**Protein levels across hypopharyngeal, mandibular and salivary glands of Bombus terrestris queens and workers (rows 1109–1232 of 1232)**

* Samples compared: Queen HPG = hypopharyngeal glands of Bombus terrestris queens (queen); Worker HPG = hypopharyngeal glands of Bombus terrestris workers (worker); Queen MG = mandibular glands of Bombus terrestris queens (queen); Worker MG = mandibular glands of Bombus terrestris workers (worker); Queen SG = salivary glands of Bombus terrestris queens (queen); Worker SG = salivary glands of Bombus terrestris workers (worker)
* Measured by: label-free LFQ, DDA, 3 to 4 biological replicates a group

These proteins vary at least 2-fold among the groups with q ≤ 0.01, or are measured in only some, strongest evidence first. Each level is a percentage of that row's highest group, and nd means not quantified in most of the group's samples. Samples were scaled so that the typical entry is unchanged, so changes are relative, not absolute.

* XP_020719621.1 (dnaJ homolog subfamily C member 22); Queen HPG = nd, Worker HPG = nd, Queen MG = nd, Worker MG = 37, Queen SG = 100, Worker SG = nd
* XP_012167278.1 (protein Mo25 isoform X2); Queen HPG = nd, Worker HPG = nd, Queen MG = 100, Worker MG = 35, Queen SG = 51, Worker SG = nd
* XP_012172558.1 (interleukin enhancer-binding factor 2 isoform X2); Queen HPG = 47, Worker HPG = 100, Queen MG = nd, Worker MG = nd, Queen SG = nd, Worker SG = nd
* XP_012164787.1 (uncharacterized protein LOC100644438); Queen HPG = 36, Worker HPG = nd, Queen MG = nd, Worker MG = 58, Queen SG = 100, Worker SG = nd
* XP_003398899.1 (transmembrane 9 superfamily member 4); Queen HPG = 76, Worker HPG = 100, Queen MG = 42, Worker MG = 58, Queen SG = nd, Worker SG = nd
* XP_003396990.1 (actin-5C); Queen HPG = 82, Worker HPG = 60, Queen MG = 96, Worker MG = 100, Queen SG = 55, Worker SG = 39
* XP_012168727.1 (alpha-tocopherol transfer protein-like isoform X1); Queen HPG = 100, Worker HPG = 100, Queen MG = 39, Worker MG = 38, Queen SG = 80, Worker SG = nd
* XP_012167072.1 (probable elongation factor 1-delta isoform X3); Queen HPG = 100, Worker HPG = 98, Queen MG = 46, Worker MG = nd, Queen SG = nd, Worker SG = nd
* XP_003393851.1 (programmed cell death protein 6 isoform X2); Queen HPG = 37, Worker HPG = 71, Queen MG = nd, Worker MG = 70, Queen SG = 100, Worker SG = nd
* XP_003401778.1 (ras-related protein Rab-8A isoform X2); Queen HPG = 43, Worker HPG = 36, Queen MG = 62, Worker MG = 100, Queen SG = 50, Worker SG = nd
* XP_020724227.1 (mitochondrial import inner membrane translocase subunit Tim10 B isoform X4); Queen HPG = nd, Worker HPG = nd, Queen MG = 100, Worker MG = 33, Queen SG = 33, Worker SG = nd
* XP_003398059.1 (acylphosphatase-1); Queen HPG = 100, Worker HPG = 88, Queen MG = 36, Worker MG = 41, Queen SG = nd, Worker SG = nd
* XP_003393817.1 (myelin P2 protein isoform X2); Queen HPG = 100, Worker HPG = 71, Queen MG = nd, Worker MG = nd, Queen SG = 27, Worker SG = nd
* XP_012165154.1 (serine/threonine-protein phosphatase 6 regulatory subunit 3); Queen HPG = 41, Worker HPG = 57, Queen MG = 64, Worker MG = 100, Queen SG = nd, Worker SG = nd
* XP_012170775.1 (UBX domain-containing protein 4 isoform X3); Queen HPG = 40, Worker HPG = 77, Queen MG = nd, Worker MG = 100, Queen SG = 97, Worker SG = nd
* XP_003399904.1 (phosphatidylserine decarboxylase proenzyme, mitochondrial); Queen HPG = 51, Worker HPG = 48, Queen MG = 89, Worker MG = 49, Queen SG = 100, Worker SG = nd
* XP_003399340.1 (SUMO-conjugating enzyme UBC9-B); Queen HPG = nd, Worker HPG = nd, Queen MG = 100, Worker MG = 34, Queen SG = 38, Worker SG = nd
* XP_012171578.1 (aspartate--tRNA ligase, cytoplasmic); Queen HPG = 70, Worker HPG = 38, Queen MG = 100, Worker MG = 73, Queen SG = 41, Worker SG = nd
* XP_012170860.1 (coiled-coil domain-containing protein 47); Queen HPG = nd, Worker HPG = 41, Queen MG = 100, Worker MG = 94, Queen SG = nd, Worker SG = nd
* XP_003396155.1 (probable ribosome biogenesis protein RLP24); Queen HPG = nd, Worker HPG = nd, Queen MG = 100, Worker MG = 59, Queen SG = nd, Worker SG = nd
* XP_012171346.1 (contactin); Queen HPG = 53, Worker HPG = 44, Queen MG = 95, Worker MG = 100, Queen SG = 72, Worker SG = nd
* XP_012165864.1 (N-acetylgalactosamine kinase isoform X2); Queen HPG = 46, Worker HPG = 50, Queen MG = nd, Worker MG = 41, Queen SG = 99, Worker SG = 100
* XP_012164298.1 (C-1-tetrahydrofolate synthase, cytoplasmic isoform X3); Queen HPG = nd, Worker HPG = nd, Queen MG = 84, Worker MG = 39, Queen SG = 100, Worker SG = nd
* XP_020721927.1 (uncharacterized protein LOC100650700); Queen HPG = 56, Worker HPG = 82, Queen MG = 53, Worker MG = 49, Queen SG = 100, Worker SG = nd
* XP_003393700.1 (PRA1 family protein 3); Queen HPG = nd, Worker HPG = nd, Queen MG = 36, Worker MG = 100, Queen SG = 34, Worker SG = nd
* XP_003397304.1 (uncharacterized protein LOC100644683); Queen HPG = 100, Worker HPG = 47, Queen MG = nd, Worker MG = nd, Queen SG = nd, Worker SG = nd
* XP_003395169.1 (importin subunit alpha-7); Queen HPG = nd, Worker HPG = nd, Queen MG = 100, Worker MG = 49, Queen SG = nd, Worker SG = nd
* XP_003400522.1 (filamin-A isoform X4); Queen HPG = 42, Worker HPG = 48, Queen MG = 79, Worker MG = 87, Queen SG = 66, Worker SG = 100
* XP_003393793.1 (40S ribosomal protein S3); Queen HPG = 85, Worker HPG = 41, Queen MG = 100, Worker MG = 87, Queen SG = nd, Worker SG = nd
* XP_012168749.1 (glucose dehydrogenase); Queen HPG = 100, Worker HPG = 56, Queen MG = 91, Worker MG = 57, Queen SG = 40, Worker SG = 63
* XP_003395863.1 (probable glucosamine 6-phosphate N-acetyltransferase); Queen HPG = 85, Worker HPG = 94, Queen MG = 58, Worker MG = 100, Queen SG = 44, Worker SG = nd
* XP_003399738.1 (coatomer subunit gamma); Queen HPG = 100, Worker HPG = 96, Queen MG = 72, Worker MG = 48, Queen SG = 82, Worker SG = 58
* XP_012170197.2 (endothelin-converting enzyme 1); Queen HPG = 43, Worker HPG = 37, Queen MG = 51, Worker MG = 100, Queen SG = nd, Worker SG = nd
* XP_003399090.1 (mitochondrial import inner membrane translocase subunit TIM44); Queen HPG = 92, Worker HPG = 100, Queen MG = 53, Worker MG = 57, Queen SG = 45, Worker SG = nd
* XP_012173478.1 (AMP deaminase 2 isoform X7); Queen HPG = 72, Worker HPG = 77, Queen MG = 91, Worker MG = 100, Queen SG = 49, Worker SG = 40
* XP_003398952.1 (transmembrane protein 177); Queen HPG = 57, Worker HPG = 46, Queen MG = 97, Worker MG = 100, Queen SG = 100, Worker SG = nd
* XP_012172945.1 (26S proteasome non-ATPase regulatory subunit 6); Queen HPG = 92, Worker HPG = 100, Queen MG = 66, Worker MG = 52, Queen SG = 94, Worker SG = 41
* XP_003398733.1 (nuclear pore complex protein Nup93); Queen HPG = 32, Worker HPG = 100, Queen MG = 38, Worker MG = 22, Queen SG = nd, Worker SG = nd
* XP_012166255.1 (transcriptional activator protein Pur-beta isoform X8); Queen HPG = 88, Worker HPG = 97, Queen MG = 48, Worker MG = 51, Queen SG = 71, Worker SG = 100
* XP_003397983.1 (uncharacterized protein LOC100650208); Queen HPG = 51, Worker HPG = 50, Queen MG = 100, Worker MG = 92, Queen SG = 52, Worker SG = nd
* XP_012173203.1 (UTP--glucose-1-phosphate uridylyltransferase isoform X1); Queen HPG = nd, Worker HPG = nd, Queen MG = 100, Worker MG = 46, Queen SG = 37, Worker SG = nd
* XP_020719058.1 (UDP-galactose translocator); Queen HPG = 65, Worker HPG = 91, Queen MG = nd, Worker MG = 48, Queen SG = 100, Worker SG = nd
* XP_020723166.1 (uncharacterized protein LOC100646205); Queen HPG = 56, Worker HPG = 69, Queen MG = 43, Worker MG = 53, Queen SG = 92, Worker SG = 100
* XP_012170136.1 (NADH-ubiquinone oxidoreductase 49 kDa subunit); Queen HPG = nd, Worker HPG = nd, Queen MG = nd, Worker MG = nd, Queen SG = 34, Worker SG = 100
* XP_012172781.1 (cullin-associated NEDD8-dissociated protein 1 isoform X2); Queen HPG = 100, Worker HPG = 36, Queen MG = nd, Worker MG = nd, Queen SG = nd, Worker SG = nd
* XP_012174652.1 (formin-like protein CG32138 isoform X5); Queen HPG = 74, Worker HPG = 100, Queen MG = nd, Worker MG = nd, Queen SG = nd, Worker SG = nd
* XP_003403026.3 (GTP-binding protein 128up); Queen HPG = nd, Worker HPG = nd, Queen MG = nd, Worker MG = nd, Queen SG = 100, Worker SG = 44
* XP_003397885.1 (uncharacterized protein LOC100645203); Queen HPG = 76, Worker HPG = 78, Queen MG = 49, Worker MG = 50, Queen SG = 100, Worker SG = 44
* XP_003399692.1 (eukaryotic translation initiation factor 3 subunit G); Queen HPG = 99, Worker HPG = 100, Queen MG = 47, Worker MG = 49, Queen SG = nd, Worker SG = nd
* XP_003396371.1 (ADP-ribosylation factor 1); Queen HPG = 90, Worker HPG = 100, Queen MG = 44, Worker MG = 94, Queen SG = 68, Worker SG = nd
* XP_020722780.1 (glucose dehydrogenase); Queen HPG = 100, Worker HPG = 100, Queen MG = 48, Worker MG = 83, Queen SG = nd, Worker SG = nd
* XP_012167972.1 (Golgi SNAP receptor complex member 2); Queen HPG = 77, Worker HPG = 61, Queen MG = 100, Worker MG = 87, Queen SG = 45, Worker SG = 62
* XP_003402156.1 (ER membrane protein complex subunit 3); Queen HPG = 94, Worker HPG = 100, Queen MG = 61, Worker MG = 45, Queen SG = 56, Worker SG = nd
* XP_012171814.1 (metaxin-2); Queen HPG = 100, Worker HPG = 43, Queen MG = nd, Worker MG = nd, Queen SG = nd, Worker SG = nd
* XP_012169081.1 (golgin subfamily A member 4 isoform X2); Queen HPG = 71, Worker HPG = 100, Queen MG = nd, Worker MG = nd, Queen SG = nd, Worker SG = nd
* XP_020721522.1 (26S proteasome non-ATPase regulatory subunit 13); Queen HPG = 45, Worker HPG = 100, Queen MG = nd, Worker MG = nd, Queen SG = nd, Worker SG = nd
* XP_003397897.1 (uncharacterized protein LOC100645203); Queen HPG = 48, Worker HPG = 50, Queen MG = 100, Worker MG = 59, Queen SG = 45, Worker SG = nd
* XP_012164900.1 (putative neutral sphingomyelinase isoform X2); Queen HPG = 100, Worker HPG = 99, Queen MG = 87, Worker MG = 87, Queen SG = 86, Worker SG = 48
* XP_012163994.2 (polyribonucleotide nucleotidyltransferase 1, mitochondrial); Queen HPG = 57, Worker HPG = 48, Queen MG = 76, Worker MG = 100, Queen SG = 100, Worker SG = nd
* XP_012170950.1 (GMP synthase [glutamine-hydrolyzing]); Queen HPG = nd, Worker HPG = nd, Queen MG = 43, Worker MG = 100, Queen SG = nd, Worker SG = nd
* XP_012168791.1 (E3 UFM1-protein ligase 1 homolog); Queen HPG = 100, Worker HPG = 43, Queen MG = nd, Worker MG = nd, Queen SG = 91, Worker SG = nd
* XP_003396644.1 (vesicle transport protein GOT1B); Queen HPG = nd, Worker HPG = nd, Queen MG = 58, Worker MG = 100, Queen SG = 37, Worker SG = nd
* XP_012167924.1 (nuclear migration protein nudC); Queen HPG = nd, Worker HPG = nd, Queen MG = nd, Worker MG = nd, Queen SG = 100, Worker SG = 29
* XP_020724246.1 (probable low-specificity L-threonine aldolase 2); Queen HPG = nd, Worker HPG = nd, Queen MG = 36, Worker MG = 100, Queen SG = nd, Worker SG = nd
* XP_003401439.1 (oxygen-dependent coproporphyrinogen-III oxidase); Queen HPG = nd, Worker HPG = nd, Queen MG = 100, Worker MG = 38, Queen SG = nd, Worker SG = nd
* XP_020722130.1 (B-cell receptor-associated protein 31); Queen HPG = 42, Worker HPG = nd, Queen MG = 74, Worker MG = 84, Queen SG = 100, Worker SG = 20
* XP_003401093.1 (spermine oxidase); Queen HPG = 48, Worker HPG = 100, Queen MG = nd, Worker MG = nd, Queen SG = nd, Worker SG = nd
* XP_012165272.1 (probable cytosolic iron-sulfur protein assembly protein Ciao1 isoform X2); Queen HPG = 100, Worker HPG = 42, Queen MG = nd, Worker MG = nd, Queen SG = nd, Worker SG = nd
* XP_020718516.1 (acylglycerol kinase, mitochondrial); Queen HPG = 100, Worker HPG = 71, Queen MG = nd, Worker MG = nd, Queen SG = nd, Worker SG = nd
* XP_003401626.1 (U1 small nuclear ribonucleoprotein A); Queen HPG = 52, Worker HPG = 35, Queen MG = 100, Worker MG = nd, Queen SG = nd, Worker SG = nd
* XP_003394052.1 (inositol 1,4,5-trisphosphate receptor isoform X7); Queen HPG = nd, Worker HPG = nd, Queen MG = nd, Worker MG = nd, Queen SG = 100, Worker SG = 57
* XP_003395831.1 (probable glucosamine 6-phosphate N-acetyltransferase); Queen HPG = 29, Worker HPG = nd, Queen MG = 100, Worker MG = nd, Queen SG = 75, Worker SG = nd
* XP_020719964.1 (uncharacterized protein LOC100648329 isoform X1); Queen HPG = nd, Worker HPG = nd, Queen MG = 100, Worker MG = 50, Queen SG = nd, Worker SG = nd
* XP_012166030.1 (pyridoxine-5'-phosphate oxidase); Queen HPG = nd, Worker HPG = nd, Queen MG = 100, Worker MG = 58, Queen SG = nd, Worker SG = nd
* XP_003394800.1 (NFU1 iron-sulfur cluster scaffold homolog, mitochondrial); Queen HPG = nd, Worker HPG = nd, Queen MG = nd, Worker MG = nd, Queen SG = 100, Worker SG = 79
* XP_012167672.1 (microtubule-associated protein RP/EB family member 1 isoform X3); Queen HPG = 58, Worker HPG = nd, Queen MG = nd, Worker MG = nd, Queen SG = 100, Worker SG = nd
* XP_003393558.1 (protein-glutamate O-methyltransferase); Queen HPG = nd, Worker HPG = nd, Queen MG = nd, Worker MG = nd, Queen SG = 41, Worker SG = 100
* XP_012168607.1 (ubiquitin-like modifier-activating enzyme 5); Queen HPG = nd, Worker HPG = nd, Queen MG = 50, Worker MG = 100, Queen SG = nd, Worker SG = nd
* XP_003399839.2 (Golgi apparatus protein 1); Queen HPG = nd, Worker HPG = nd, Queen MG = nd, Worker MG = nd, Queen SG = 37, Worker SG = 100
* XP_012166662.1 (thioredoxin domain-containing protein); Queen HPG = 100, Worker HPG = 64, Queen MG = nd, Worker MG = nd, Queen SG = nd, Worker SG = nd
* XP_020722002.1 (maternal protein exuperantia); Queen HPG = nd, Worker HPG = nd, Queen MG = 100, Worker MG = 57, Queen SG = 46, Worker SG = nd
* XP_020721040.1 (ubiquitin-conjugating enzyme E2 L3 isoform X2); Queen HPG = nd, Worker HPG = nd, Queen MG = 97, Worker MG = 47, Queen SG = 56, Worker SG = 100
* XP_012171521.1 (methylosome subunit pICln); Queen HPG = nd, Worker HPG = nd, Queen MG = 75, Worker MG = 93, Queen SG = 79, Worker SG = 100
* XP_003402957.1 (very-long-chain 3-oxoacyl-CoA reductase); Queen HPG = 54, Worker HPG = 49, Queen MG = nd, Worker MG = nd, Queen SG = 41, Worker SG = 100
* XP_020724367.1 (gamma-glutamyltranspeptidase 1 isoform X3); Queen HPG = 100, Worker HPG = 84, Queen MG = 52, Worker MG = 62, Queen SG = nd, Worker SG = nd
* XP_012173383.1 (protein kish-A); Queen HPG = 87, Worker HPG = 98, Queen MG = 63, Worker MG = 100, Queen SG = nd, Worker SG = nd
* XP_003400033.1 (fumarylacetoacetase isoform X1); Queen HPG = 82, Worker HPG = 100, Queen MG = nd, Worker MG = nd, Queen SG = nd, Worker SG = nd
* XP_020720628.1 (supervillin); Queen HPG = nd, Worker HPG = nd, Queen MG = nd, Worker MG = nd, Queen SG = 51, Worker SG = 100
* XP_003400317.1 (peroxisomal membrane protein PEX14); Queen HPG = nd, Worker HPG = nd, Queen MG = nd, Worker MG = nd, Queen SG = 62, Worker SG = 100
* XP_003397060.1 (40S ribosomal protein S20); Queen HPG = 75, Worker HPG = 100, Queen MG = nd, Worker MG = nd, Queen SG = 59, Worker SG = nd
* XP_012163499.1 (vitellogenin); Queen HPG = 100, Worker HPG = 48, Queen MG = nd, Worker MG = nd, Queen SG = nd, Worker SG = nd
* XP_012167162.1 (protein translation factor SUI1 homolog); Queen HPG = nd, Worker HPG = nd, Queen MG = nd, Worker MG = nd, Queen SG = 58, Worker SG = 100
* XP_003395008.1 (uncharacterized protein LOC100642752); Queen HPG = 66, Worker HPG = 100, Queen MG = nd, Worker MG = 55, Queen SG = nd, Worker SG = nd
* XP_003400119.1 (cytochrome P450 6a2); Queen HPG = 100, Worker HPG = 64, Queen MG = nd, Worker MG = nd, Queen SG = nd, Worker SG = nd
* XP_003394675.1 (venom carboxylesterase-6); Queen HPG = nd, Worker HPG = nd, Queen MG = nd, Worker MG = nd, Queen SG = 58, Worker SG = 100
* XP_020719635.1 (alpha-L-fucosidase); Queen HPG = 86, Worker HPG = 100, Queen MG = nd, Worker MG = nd, Queen SG = nd, Worker SG = nd
* XP_012173495.1 (serine/threonine-protein phosphatase 5); Queen HPG = 100, Worker HPG = 76, Queen MG = nd, Worker MG = nd, Queen SG = nd, Worker SG = nd
* XP_003399029.1 (glyoxylate reductase/hydroxypyruvate reductase); Queen HPG = 67, Worker HPG = 100, Queen MG = nd, Worker MG = nd, Queen SG = nd, Worker SG = nd
* XP_020723033.1 (elongation factor 1-alpha); Queen HPG = nd, Worker HPG = nd, Queen MG = nd, Worker MG = nd, Queen SG = 100, Worker SG = 73
* XP_003398863.1 (sorting nexin-8 isoform X2); Queen HPG = 72, Worker HPG = 100, Queen MG = nd, Worker MG = nd, Queen SG = nd, Worker SG = nd
* XP_012163648.1 (protein disulfide-isomerase A3); Queen HPG = nd, Worker HPG = nd, Queen MG = 100, Worker MG = 77, Queen SG = nd, Worker SG = nd
* XP_003394101.1 (mitochondrial-processing peptidase subunit alpha); Queen HPG = 100, Worker HPG = 87, Queen MG = nd, Worker MG = nd, Queen SG = nd, Worker SG = nd
* XP_003400216.1 (endoplasmic reticulum resident protein 44 isoform X2); Queen HPG = nd, Worker HPG = nd, Queen MG = 84, Worker MG = 100, Queen SG = nd, Worker SG = nd
* XP_012176491.1 (mpv17-like protein isoform X4); Queen HPG = nd, Worker HPG = nd, Queen MG = 100, Worker MG = 73, Queen SG = nd, Worker SG = nd
* XP_003397082.1 (40S ribosomal protein S20); Queen HPG = nd, Worker HPG = nd, Queen MG = nd, Worker MG = nd, Queen SG = 73, Worker SG = 100
* XP_012165510.1 (importin-4); Queen HPG = 100, Worker HPG = 95, Queen MG = nd, Worker MG = nd, Queen SG = nd, Worker SG = nd
* XP_003400850.1 (sulfide:quinone oxidoreductase, mitochondrial); Queen HPG = nd, Worker HPG = nd, Queen MG = 100, Worker MG = 84, Queen SG = nd, Worker SG = nd
* XP_012168271.1 (2-oxoglutarate dehydrogenase, mitochondrial isoform X5); Queen HPG = nd, Worker HPG = nd, Queen MG = nd, Worker MG = nd, Queen SG = 79, Worker SG = 100
* XP_012167774.1 (thioredoxin reductase 1, mitochondrial isoform X3); Queen HPG = 100, Worker HPG = nd, Queen MG = nd, Worker MG = nd, Queen SG = 80, Worker SG = nd
* XP_012173154.1 (geranylgeranyl transferase type-2 subunit beta); Queen HPG = nd, Worker HPG = nd, Queen MG = nd, Worker MG = nd, Queen SG = 81, Worker SG = 100
* XP_003394605.1 (protein HID1); Queen HPG = nd, Worker HPG = nd, Queen MG = nd, Worker MG = nd, Queen SG = 100, Worker SG = 88
* XP_012168051.1 (15-hydroxyprostaglandin dehydrogenase); Queen HPG = nd, Worker HPG = nd, Queen MG = 100, Worker MG = 96, Queen SG = nd, Worker SG = nd
* XP_012169613.1 (chitinase domain-containing protein 1); Queen HPG = nd, Worker HPG = nd, Queen MG = 100, Worker MG = 88, Queen SG = nd, Worker SG = nd
* XP_003395336.1 (F-actin-capping protein subunit beta isoform X2); Queen HPG = nd, Worker HPG = nd, Queen MG = nd, Worker MG = nd, Queen SG = 100, Worker SG = 88
* XP_003400495.1 (prostaglandin F synthase 1); Queen HPG = 88, Worker HPG = 100, Queen MG = nd, Worker MG = nd, Queen SG = nd, Worker SG = nd
* XP_003399020.1 (glyoxylate reductase/hydroxypyruvate reductase); Queen HPG = 100, Worker HPG = 92, Queen MG = nd, Worker MG = nd, Queen SG = nd, Worker SG = nd
* XP_003394314.1 (26S proteasome non-ATPase regulatory subunit 5); Queen HPG = nd, Worker HPG = nd, Queen MG = nd, Worker MG = nd, Queen SG = 90, Worker SG = 100
* XP_012172147.1 (glutamate decarboxylase 2); Queen HPG = nd, Worker HPG = nd, Queen MG = nd, Worker MG = nd, Queen SG = 93, Worker SG = 100
* XP_003396851.1 (putative ATP synthase subunit f, mitochondrial); Queen HPG = nd, Worker HPG = nd, Queen MG = 96, Worker MG = 100, Queen SG = nd, Worker SG = nd
* XP_012165840.1 (THUMP domain-containing protein 1 homolog); Queen HPG = nd, Worker HPG = nd, Queen MG = 100, Worker MG = nd, Queen SG = nd, Worker SG = nd
* XP_020719438.1 (epsin-2); Queen HPG = nd, Worker HPG = nd, Queen MG = 100, Worker MG = nd, Queen SG = nd, Worker SG = nd
* XP_020719312.1 (proton-coupled amino acid transporter-like protein pathetic); Queen HPG = nd, Worker HPG = nd, Queen MG = nd, Worker MG = 100, Queen SG = nd, Worker SG = nd
* XP_003395866.1 (translation elongation factor 2); Queen HPG = 100, Worker HPG = nd, Queen MG = nd, Worker MG = nd, Queen SG = nd, Worker SG = nd
* XP_020718755.1 (very-long-chain enoyl-CoA reductase); Queen HPG = nd, Worker HPG = nd, Queen MG = 100, Worker MG = nd, Queen SG = nd, Worker SG = nd